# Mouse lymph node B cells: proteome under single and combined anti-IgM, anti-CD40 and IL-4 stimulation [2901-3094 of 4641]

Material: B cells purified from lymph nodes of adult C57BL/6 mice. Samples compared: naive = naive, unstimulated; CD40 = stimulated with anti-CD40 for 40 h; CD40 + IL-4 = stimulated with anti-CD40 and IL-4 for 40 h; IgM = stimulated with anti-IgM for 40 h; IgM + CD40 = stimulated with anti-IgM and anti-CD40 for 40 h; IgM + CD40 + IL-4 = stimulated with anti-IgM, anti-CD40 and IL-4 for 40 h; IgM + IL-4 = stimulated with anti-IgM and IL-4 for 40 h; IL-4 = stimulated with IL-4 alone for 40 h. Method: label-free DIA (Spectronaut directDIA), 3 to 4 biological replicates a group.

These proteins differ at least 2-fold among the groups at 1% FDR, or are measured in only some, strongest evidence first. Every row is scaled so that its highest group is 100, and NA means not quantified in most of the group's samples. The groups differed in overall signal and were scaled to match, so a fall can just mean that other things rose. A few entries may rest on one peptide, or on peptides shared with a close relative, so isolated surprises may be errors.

| Gene | Protein id | naive | CD40 | CD40 + IL-4 | IgM | IgM + CD40 | IgM + CD40 + IL-4 | IgM + IL-4 | IL-4 |
| --- | --- | --- | --- | --- | --- | --- | --- | --- | --- |
| Rabggtb | P53612 | 23 | 51 | 74 | 81 | 100 | 85 | 76 | 55 |
| Dnmt3b | O88509 | NA | NA | NA | 13 | 35 | 48 | 100 | NA |
| Erc1 | Q99MI1 | 26 | 60 | 70 | 73 | 63 | 100 | 99 | 63 |
| Rsl24d1 | Q99L28 | 34 | 51 | 71 | 76 | 100 | 77 | 81 | 54 |
| Nudcd1 | Q6PIP5 | 49 | 58 | 76 | 82 | 100 | 97 | 92 | 57 |
| Abraxas1 | Q8BPZ8 | 100 | 34 | 28 | 22 | 26 | 22 | 25 | 26 |
| Mterf2 | Q8BKY8 | 100 | 21 | 35 | NA | 37 | 22 | 24 | 46 |
| Ppp4r2 | Q0VGB7 | 47 | 80 | 75 | 100 | 99 | 99 | 92 | 67 |
| Sgpl1 | Q8R0X7 | 83 | 74 | 85 | 47 | 43 | 47 | 53 | 100 |
| Osbpl8 | B9EJ86 | 60 | 71 | 43 | 100 | 82 | 70 | 60 | 53 |
| Phf3 | B2RQG2 | 100 | 47 | 51 | 41 | 52 | 49 | 55 | 49 |
| Eif4g3 | Q80XI3 | 50 | 78 | 77 | 97 | 100 | 96 | 85 | 69 |
| Vav2 | Q60992 | 89 | 76 | 72 | 44 | 51 | 31 | 46 | 100 |
| Mrpl4 | Q9DCU6 | 51 | 60 | 59 | 82 | 100 | 78 | 66 | 42 |
| Rap1gds1 | E9Q912 | 100 | 81 | 60 | 62 | 56 | 63 | 49 | 53 |
| Trappc2l | Q9JME7 | 100 | 95 | 50 | 73 | 61 | 50 | 44 | 65 |
| Sumo2 | P61957 | 37 | 73 | 92 | 54 | 46 | 69 | 79 | 100 |
| Rad9a | Q9Z0F6 | 87 | 52 | 19 | 32 | 25 | 18 | 17 | 100 |
| Slc9a7 | Q8BLV3 | 88 | 100 | 80 | 51 | 39 | 40 | 48 | 79 |
| Adi1 | Q99JT9 | 60 | 68 | 51 | 91 | 100 | 88 | 71 | 40 |
| Pigo | Q9JJI6 | 65 | 32 | 94 | 47 | 41 | 62 | 100 | 100 |
| B4galnt1 | Q09200 | 100 | 97 | 66 | 66 | 67 | 46 | 48 | 85 |
| Renbp | P82343 | 26 | 58 | 59 | 82 | 53 | 85 | 82 | 100 |
| Zzef1 | Q5SSH7 | 100 | 54 | 57 | 47 | 40 | 41 | 49 | 74 |
| Tulp3 | O88413 | NA | 17 | 100 | 33 | 41 | 67 | 63 | 53 |
| Xpo4 | Q9ESJ0 | 44 | 65 | 59 | 90 | 100 | 86 | 66 | 39 |
| Setd1b | Q8CFT2 | 98 | 100 | 45 | 65 | 41 | 16 | 20 | 65 |
| Mrpl21 | Q9D1N9 | 44 | 53 | 71 | 83 | 100 | 81 | 82 | 53 |
| Helz | Q6DFV5 | 23 | 42 | 100 | 58 | 76 | 92 | 81 | 76 |
| Znhit6 | Q3UFB2 | NA | 36 | 69 | 85 | 100 | 93 | 78 | 35 |
| Kmt2d | Q6PDK2 | 56 | 35 | 72 | 43 | 42 | 63 | 100 | 97 |
| Sap130 | Q8BIH0 | 100 | 85 | 73 | 43 | 37 | 51 | 66 | 89 |
| Scai | Q8C8N2 | 100 | 43 | 55 | 12 | 17 | 49 | 43 | 44 |
| Ppp4r3b | Q922R5 | 39 | 60 | 69 | 98 | 100 | 99 | 94 | 49 |
| H2ac21 | Q64522 | 89 | 100 | 31 | 16 | 18 | 23 | 48 | 30 |
| Igkv3-7 | A0A075B5N9 | 98 | 87 | 76 | 41 | 44 | 35 | 36 | 100 |
| Sec11a | Q9R0P6 | 100 | 84 | 47 | 59 | 53 | 51 | 44 | 64 |
| Pold3 | Q9EQ28 | 45 | 57 | 75 | 95 | 91 | 97 | 100 | 62 |
| Tmem97 | Q8VD00 | NA | 53 | 73 | 56 | 91 | 100 | 76 | 32 |
| Hccs | P53702 | 44 | 62 | 98 | 82 | 88 | 100 | 100 | 75 |
| Cbx7 | Q8VDS3 | 100 | NA | 18 | NA | NA | 13 | 10 | 53 |
| Rflnb | Q5SVD0 | 32 | NA | 20 | NA | NA | NA | NA | 100 |
| Lpcat4 | Q6NVG1 | 16 | NA | 59 | 48 | 78 | 100 | 82 | 51 |
| Akt3 | Q9WUA6 | 67 | 84 | 35 | 100 | 86 | 25 | 39 | 49 |
| Emc4 | Q9CZX9 | 40 | 67 | 57 | 100 | 94 | 75 | 62 | 54 |
| Gpsm3 | Q3U1Z5 | NA | 8 | 25 | 34 | 27 | 24 | 26 | 100 |
| Nrp2 | O35375 | NA | NA | 70 | NA | NA | 66 | 100 | 32 |
| Nrp1 | P97333 | NA | 23 | NA | 100 | 82 | 41 | 15 | NA |
| Mtr | A6H5Y3 | 100 | 43 | 32 | 42 | 48 | 38 | 39 | 43 |
| Dpysl2 | O08553 | 100 | 81 | 48 | 77 | 63 | 70 | 67 | 61 |
| Ddx24 | Q9ESV0 | 43 | 64 | 100 | 74 | 99 | 87 | 88 | 70 |
| P01631 | P01631 | 100 | 91 | 80 | 49 | 36 | 35 | 41 | 95 |
| B3gat3 | P58158 | 56 | 47 | 80 | 38 | 19 | 33 | 62 | 100 |
| Snx30 | Q8CE50 | 100 | 97 | 46 | 66 | 53 | 49 | 55 | 92 |
| E2f3 | O35261 | NA | NA | 87 | 46 | 81 | 66 | 100 | 7 |
| Timm23 | Q9WTQ8 | 48 | 55 | 54 | 96 | 100 | 78 | 61 | 45 |
| Thop1 | Q8C1A5 | 47 | 71 | 32 | 82 | 100 | 69 | 40 | 34 |
| Nmt1 | O70310 | 24 | 57 | 64 | 90 | 100 | 95 | 77 | 72 |
| Irag2 | Q60664 | 70 | 59 | 53 | 82 | 48 | 100 | 98 | 82 |
| P01644 | P01644 | 95 | 100 | 70 | 57 | 51 | 35 | 34 | 85 |
| Depdc5 | P61460 | 100 | 36 | 49 | 10 | 14 | 17 | 35 | 51 |
| Anp32a | O35381 | 100 | 88 | 48 | 65 | 58 | 50 | 49 | 63 |
| Pdhb | Q9D051 | 100 | 78 | 47 | 68 | 67 | 57 | 49 | 59 |
| Rexo2 | Q9D8S4 | 43 | 72 | 49 | 94 | 100 | 93 | 76 | 52 |
| Kat8 | Q9D1P2 | 100 | 81 | 71 | 41 | 48 | 55 | 65 | 70 |
| Plec | Q9QXS1 | 100 | 76 | 52 | 33 | 36 | 32 | 33 | 73 |
| Tbrg4 | Q91YM4 | 44 | 65 | 85 | 82 | 97 | 100 | 92 | 77 |
| Pfn1 | P62962 | 100 | 84 | 50 | 54 | 50 | 44 | 45 | 69 |
| Unc93b1 | Q8VCW4 | 43 | 72 | 68 | 57 | 48 | 42 | 57 | 100 |
| Fech | P22315 | 100 | 65 | 33 | 37 | 30 | 33 | 37 | 52 |
| Esco2 | Q8CIB9 | NA | NA | 100 | 56 | 74 | 62 | 70 | 19 |
| Rbm38 | Q62176 | 43 | 54 | 76 | 100 | 92 | 78 | 93 | 62 |
| Ehmt2 | Q9Z148 | 42 | 63 | 91 | 79 | 81 | 89 | 100 | 73 |
| Ndufb1 | P0DN34 | 51 | 100 | 31 | 53 | 53 | 45 | 36 | 28 |
| Fubp3 | A2AJ72 | 21 | 54 | 55 | 90 | 89 | 100 | 78 | 36 |
| Ndufb4 | Q9CQC7 | 100 | 57 | 48 | 47 | 41 | 40 | 44 | 57 |
| Ppp5c | Q60676 | 47 | 74 | 65 | 88 | 100 | 85 | 66 | 54 |
| Fis1 | Q9CQ92 | 100 | 26 | 23 | 15 | 15 | 22 | 58 | 74 |
| Rnf126 | Q91YL2 | 35 | 69 | 79 | 80 | 100 | 100 | 92 | 57 |
| Borcs7 | Q9CRC6 | NA | 45 | 27 | 94 | 100 | 54 | 27 | 22 |
| Dzip3 | Q7TPV2 | NA | 34 | 57 | 50 | 65 | 100 | 81 | 23 |
| Hspa5 | P20029 | 48 | 61 | 89 | 76 | 80 | 100 | 85 | 82 |
| Etfdh | Q921G7 | 96 | 100 | 60 | 64 | 50 | 48 | 53 | 79 |
| Cenpu | Q8C4M7 | 57 | 27 | 77 | 59 | 57 | 73 | 100 | 40 |
| Tet2 | Q4JK59 | NA | NA | 29 | 30 | 35 | 50 | 100 | 8 |
| Wdr48 | Q8BH57 | 34 | 46 | 77 | 75 | 62 | 100 | 96 | 66 |
| Nup188 | Q6ZQH8 | 47 | 49 | 77 | 89 | 100 | 94 | 86 | 53 |
| S100a10 | P08207 | 31 | 18 | 26 | 79 | 100 | 96 | 75 | 30 |
| Shkbp1 | Q6P7W2 | 32 | 46 | 68 | 30 | 46 | 64 | 100 | 95 |
| Rfx1 | P48377 | 100 | 52 | 48 | 37 | 33 | 44 | 57 | 56 |
| Selenbp1 | P17563 | 68 | 38 | 98 | 26 | 24 | 100 | 96 | 54 |
| Rpl11 | Q9CXW4 | 37 | 64 | 62 | 96 | 100 | 89 | 69 | 75 |
| Elp4 | Q9ER73 | 34 | 65 | 84 | 90 | 100 | 88 | 83 | 60 |
| Stip1 | Q60864 | 48 | 73 | 75 | 95 | 100 | 93 | 78 | 63 |
| Cflar | O35732 | NA | NA | 100 | NA | 12 | 42 | 56 | 46 |
| Ripk1 | Q60855 | 45 | 52 | 85 | 60 | 57 | 71 | 75 | 100 |
| Cltc | Q68FD5 | 75 | 72 | 74 | 58 | 49 | 64 | 66 | 100 |
| Chst3 | O88199 | 61 | 57 | 53 | 57 | 32 | 33 | 41 | 100 |
| Vps33a | Q9D2N9 | 100 | 83 | 70 | 43 | 39 | 46 | 58 | 93 |
| Tsc2 | Q61037 | 82 | 60 | 68 | 47 | 39 | 46 | 61 | 100 |
| Mettl17 | Q3U2U7 | NA | 27 | 81 | 48 | 60 | 78 | 100 | 46 |
| Crip2 | Q9DCT8 | 53 | 37 | 26 | 100 | 62 | 75 | 86 | 31 |
| Eif4enif1 | Q9EST3 | 38 | 81 | 54 | 99 | 100 | 93 | 75 | 60 |
| Dhx34 | Q9DBV3 | 100 | 57 | 42 | 73 | 70 | 52 | 49 | 63 |
| Pnkd | Q69ZP3 | 19 | 100 | 76 | 46 | 34 | 56 | 74 | 62 |
| Agpat3 | Q9D517 | 100 | 73 | 71 | 46 | 34 | 45 | 52 | 80 |
| Fhit | O89106 | 40 | 100 | 37 | 29 | 27 | 28 | 31 | 40 |
| Rab28 | Q99KL7 | 100 | 79 | 13 | 19 | NA | 13 | 16 | 12 |
| Ttf1 | Q62187 | 15 | 17 | 100 | 14 | 12 | 22 | 54 | 41 |
| Cyp20a1 | Q8BKE6 | 45 | 84 | 63 | 100 | 88 | 83 | 69 | 51 |
| Prkx | Q922R0 | 100 | 41 | 35 | NA | 27 | 45 | 42 | 96 |
| Rab21 | P35282 | 100 | 98 | 74 | 65 | 69 | 58 | 46 | 78 |
| Tbc1d20 | Q9D9I4 | 95 | 100 | 59 | 37 | 34 | 44 | 56 | 82 |
| Mtmr4 | Q91XS1 | 35 | 39 | 62 | 100 | 91 | 69 | 81 | 52 |
| Ngdn | Q9DB96 | 47 | 76 | 98 | 86 | 100 | 98 | 85 | 63 |
| Rps29 | P62274 | 41 | 43 | 96 | 59 | 70 | 84 | 100 | 87 |
| Aaas | P58742 | 48 | 54 | 86 | 92 | 100 | 97 | 86 | 59 |
| Fam3c | Q91VU0 | 35 | 62 | 60 | 86 | 59 | 52 | 69 | 100 |
| Polr2l | P62876 | 30 | 56 | 45 | 91 | 100 | 80 | 62 | 40 |
| Fbxw7 | Q8VBV4 | NA | NA | 100 | NA | NA | 52 | 12 | 9 |
| Maged2 | Q3TFU3 | NA | NA | 20 | 18 | NA | 52 | 100 | 19 |
| Zfc3h1 | B2RT41 | 35 | 31 | 56 | 57 | 100 | 80 | 57 | 36 |
| Apobec3 | Q99J72 | 45 | 84 | 100 | 95 | 83 | 84 | 82 | 87 |
| Thap12 | Q9CUX1 | 100 | 37 | 51 | 24 | 34 | 38 | 37 | 53 |
| Mrpl39 | Q9JKF7 | 43 | 53 | 77 | 88 | 100 | 89 | 82 | 57 |
| Tsc22d2 | E9Q7M2 | 49 | 47 | 86 | 34 | 31 | 40 | 67 | 100 |
| Cyb5d2 | Q5SSH8 | 100 | 18 | 37 | NA | NA | 14 | 16 | 51 |
| Cenpv | Q9CXS4 | 66 | 53 | 64 | 60 | 40 | 73 | 100 | 81 |
| Ndufaf7 | Q9CWG8 | 46 | 56 | 52 | 100 | 94 | 88 | 76 | 51 |
| Gmfb | Q9CQI3 | 100 | 60 | 52 | 42 | 49 | 49 | 48 | 67 |
| Glrx3 | Q9CQM9 | 42 | 70 | 86 | 90 | 100 | 100 | 97 | 69 |
| Vps39 | Q8R5L3 | 100 | 65 | 50 | 54 | 46 | 49 | 51 | 67 |
| Agtpbp1 | Q641K1 | NA | 10 | 100 | 58 | 46 | 78 | 64 | 56 |
| Il17ra | Q60943 | NA | 82 | 57 | 90 | 100 | 45 | 18 | 62 |
| Zkscan3 | Q91VW9 | 66 | 44 | 86 | 24 | 28 | 42 | 79 | 100 |
| Q3TEI4 | Q3TEI4 | NA | 44 | 92 | 85 | 100 | 54 | 72 | 25 |
| Hbp1 | Q8R316 | 100 | 28 | 10 | NA | NA | NA | NA | 33 |
| Osbpl7 | A2A716 | 100 | 67 | 63 | 34 | 27 | 36 | 45 | 97 |
| Mapk3 | Q63844 | 100 | 84 | 59 | 55 | 47 | 44 | 50 | 81 |
| Cpeb4 | Q7TN98 | NA | NA | 97 | 34 | 91 | 100 | 77 | 17 |
| Eif3d | O70194 | 45 | 58 | 72 | 87 | 100 | 93 | 84 | 57 |
| Manbal | Q9D8X0 | NA | NA | 38 | 18 | 27 | 62 | 100 | 44 |
| Mpp7 | Q8BVD5 | 41 | 49 | 46 | 80 | 85 | 100 | 93 | 17 |
| Edem3 | Q2HXL6 | 18 | 34 | 90 | 52 | 95 | 85 | 100 | 79 |
| Tpcn1 | Q9EQJ0 | NA | 56 | 24 | NA | NA | 20 | 29 | 100 |
| Ammecr1 | Q9JHT5 | 25 | NA | 71 | 56 | 62 | 90 | 100 | 40 |
| R3hdm4 | Q4VBF2 | NA | 100 | 49 | 43 | 41 | 42 | 46 | 79 |
| Ncoa3 | O09000 | 70 | 52 | 72 | 49 | 48 | 80 | 81 | 100 |
| Cenpm | Q9CQA0 | NA | NA | 49 | 92 | 100 | 83 | 84 | 22 |
| Cyb5b | Q9CQX2 | 41 | 70 | 78 | 71 | 92 | 100 | 75 | 54 |
| Sp2 | Q9D2H6 | 100 | 90 | 49 | 47 | 43 | 42 | 39 | 69 |
| Sco1 | Q5SUC9 | 53 | 39 | 100 | 21 | 39 | 66 | 69 | 66 |
| Ak2 | Q9WTP6 | 55 | 56 | 90 | 63 | 65 | 100 | 85 | 47 |
| Dennd1a | Q8K382 | 56 | 74 | 94 | 31 | 18 | 33 | 64 | 100 |
| Leng8 | Q8CBY3 | 100 | 49 | 61 | 46 | 41 | 54 | 57 | 76 |
| Apmap | Q9D7N9 | 72 | 52 | 58 | 33 | 30 | 42 | 100 | 94 |
| Idh2 | P54071 | 100 | 82 | 53 | 56 | 54 | 53 | 45 | 65 |
| Fth1 | P09528 | 100 | 53 | 31 | 41 | 29 | 38 | 40 | 57 |
| Pls3 | Q99K51 | NA | 100 | 16 | 28 | 25 | 19 | 18 | 25 |
| Ciz1 | A2AN61 | 100 | 79 | 43 | 39 | 38 | 40 | 34 | 63 |
| Dhrs7 | Q9CXR1 | 69 | 100 | 47 | 59 | 48 | 47 | 41 | 64 |
| Acp1 | Q9D358 | 59 | 83 | 56 | 100 | 95 | 88 | 67 | 47 |
| Ly6a | P05533 | 37 | 48 | 100 | 15 | 81 | 25 | 18 | 51 |
| Sesn3 | Q9CYP7 | 68 | 100 | 49 | 25 | 34 | 19 | 27 | 59 |
| Herc1 | E9PZP8 | 100 | 14 | 49 | 37 | 48 | 36 | 39 | 41 |
| Pde3b | Q61409 | NA | 100 | 26 | 46 | 67 | 24 | 15 | 67 |
| Nop53 | Q8BK35 | 40 | 49 | 100 | 69 | 94 | 84 | 91 | 59 |
| Znf513 | Q6PD29 | 30 | 54 | 68 | 38 | 21 | 21 | 38 | 100 |
| Synpo | Q8CC35 | NA | NA | NA | 25 | NA | 24 | 100 | NA |
| Gm2a | Q60648 | 41 | 81 | 49 | 100 | 78 | 81 | 89 | 67 |
| Cltb | Q6IRU5 | 68 | 37 | 88 | 52 | 42 | 49 | 60 | 100 |
| Rpl13 | P47963 | 33 | 35 | 73 | 96 | 99 | 90 | 100 | 53 |
| Haus4 | Q8BFT2 | 43 | 57 | 82 | 93 | 100 | 95 | 98 | 50 |
| Znf280d | Q68FE8 | 100 | 71 | 48 | 52 | 51 | 37 | 33 | 54 |
| Atr | Q9JKK8 | 15 | 33 | 72 | 55 | 100 | 81 | 72 | 34 |
| Vav3 | Q9R0C8 | 40 | 67 | 61 | 96 | 75 | 96 | 100 | 82 |
| Dnpep | Q9Z2W0 | 100 | 82 | 50 | 57 | 53 | 50 | 48 | 71 |
| Tgoln1 | Q62313 | NA | 66 | 58 | 68 | 42 | 27 | 36 | 100 |
| Tktl2 | Q9D4D4 | 100 | 44 | 25 | 35 | 50 | 36 | 29 | 28 |
| Tkt | P40142 | 100 | 65 | 49 | 57 | 61 | 59 | 58 | 56 |
| Tmem263 | Q9DAM7 | NA | 51 | 49 | 95 | 100 | 87 | 78 | 37 |
| Aff4 | Q9ESC8 | 81 | 33 | 43 | 30 | 27 | 56 | 81 | 100 |
| Cyb561a3 | Q6P1H1 | 51 | 88 | 51 | 100 | 62 | 36 | 53 | 80 |
| Dennd11 | Q3UHG7 | 25 | 45 | 73 | 21 | 69 | 100 | 97 | 59 |
| Trappc8 | A0A286YCX6 | 83 | 88 | 79 | 52 | 49 | 51 | 60 | 100 |
| Rtn4 | Q99P72 | 38 | 100 | 74 | 76 | 71 | 75 | 93 | 77 |
| Hcfc2 | Q9D968 | 100 | 69 | 63 | 38 | 42 | 50 | 55 | 77 |
| Pmm2 | Q9Z2M7 | 91 | 100 | 66 | 60 | 54 | 47 | 46 | 78 |
| Prkrip1 | Q9CWV6 | 100 | 32 | 51 | 27 | 30 | 38 | 37 | 55 |
| Lrpap1 | P55302 | 39 | 39 | 99 | 55 | 53 | 80 | 83 | 100 |
| Spcs3 | Q6ZWQ7 | 97 | 100 | 55 | 67 | 55 | 53 | 49 | 74 |
| Golm1 | Q91XA2 | 15 | 83 | 72 | 100 | 82 | 78 | 90 | 72 |
| Gpx4 | O70325 | 100 | 82 | 50 | 56 | 58 | 46 | 41 | 64 |
| Rpl19 | P84099 | 38 | 57 | 90 | 79 | 87 | 93 | 100 | 85 |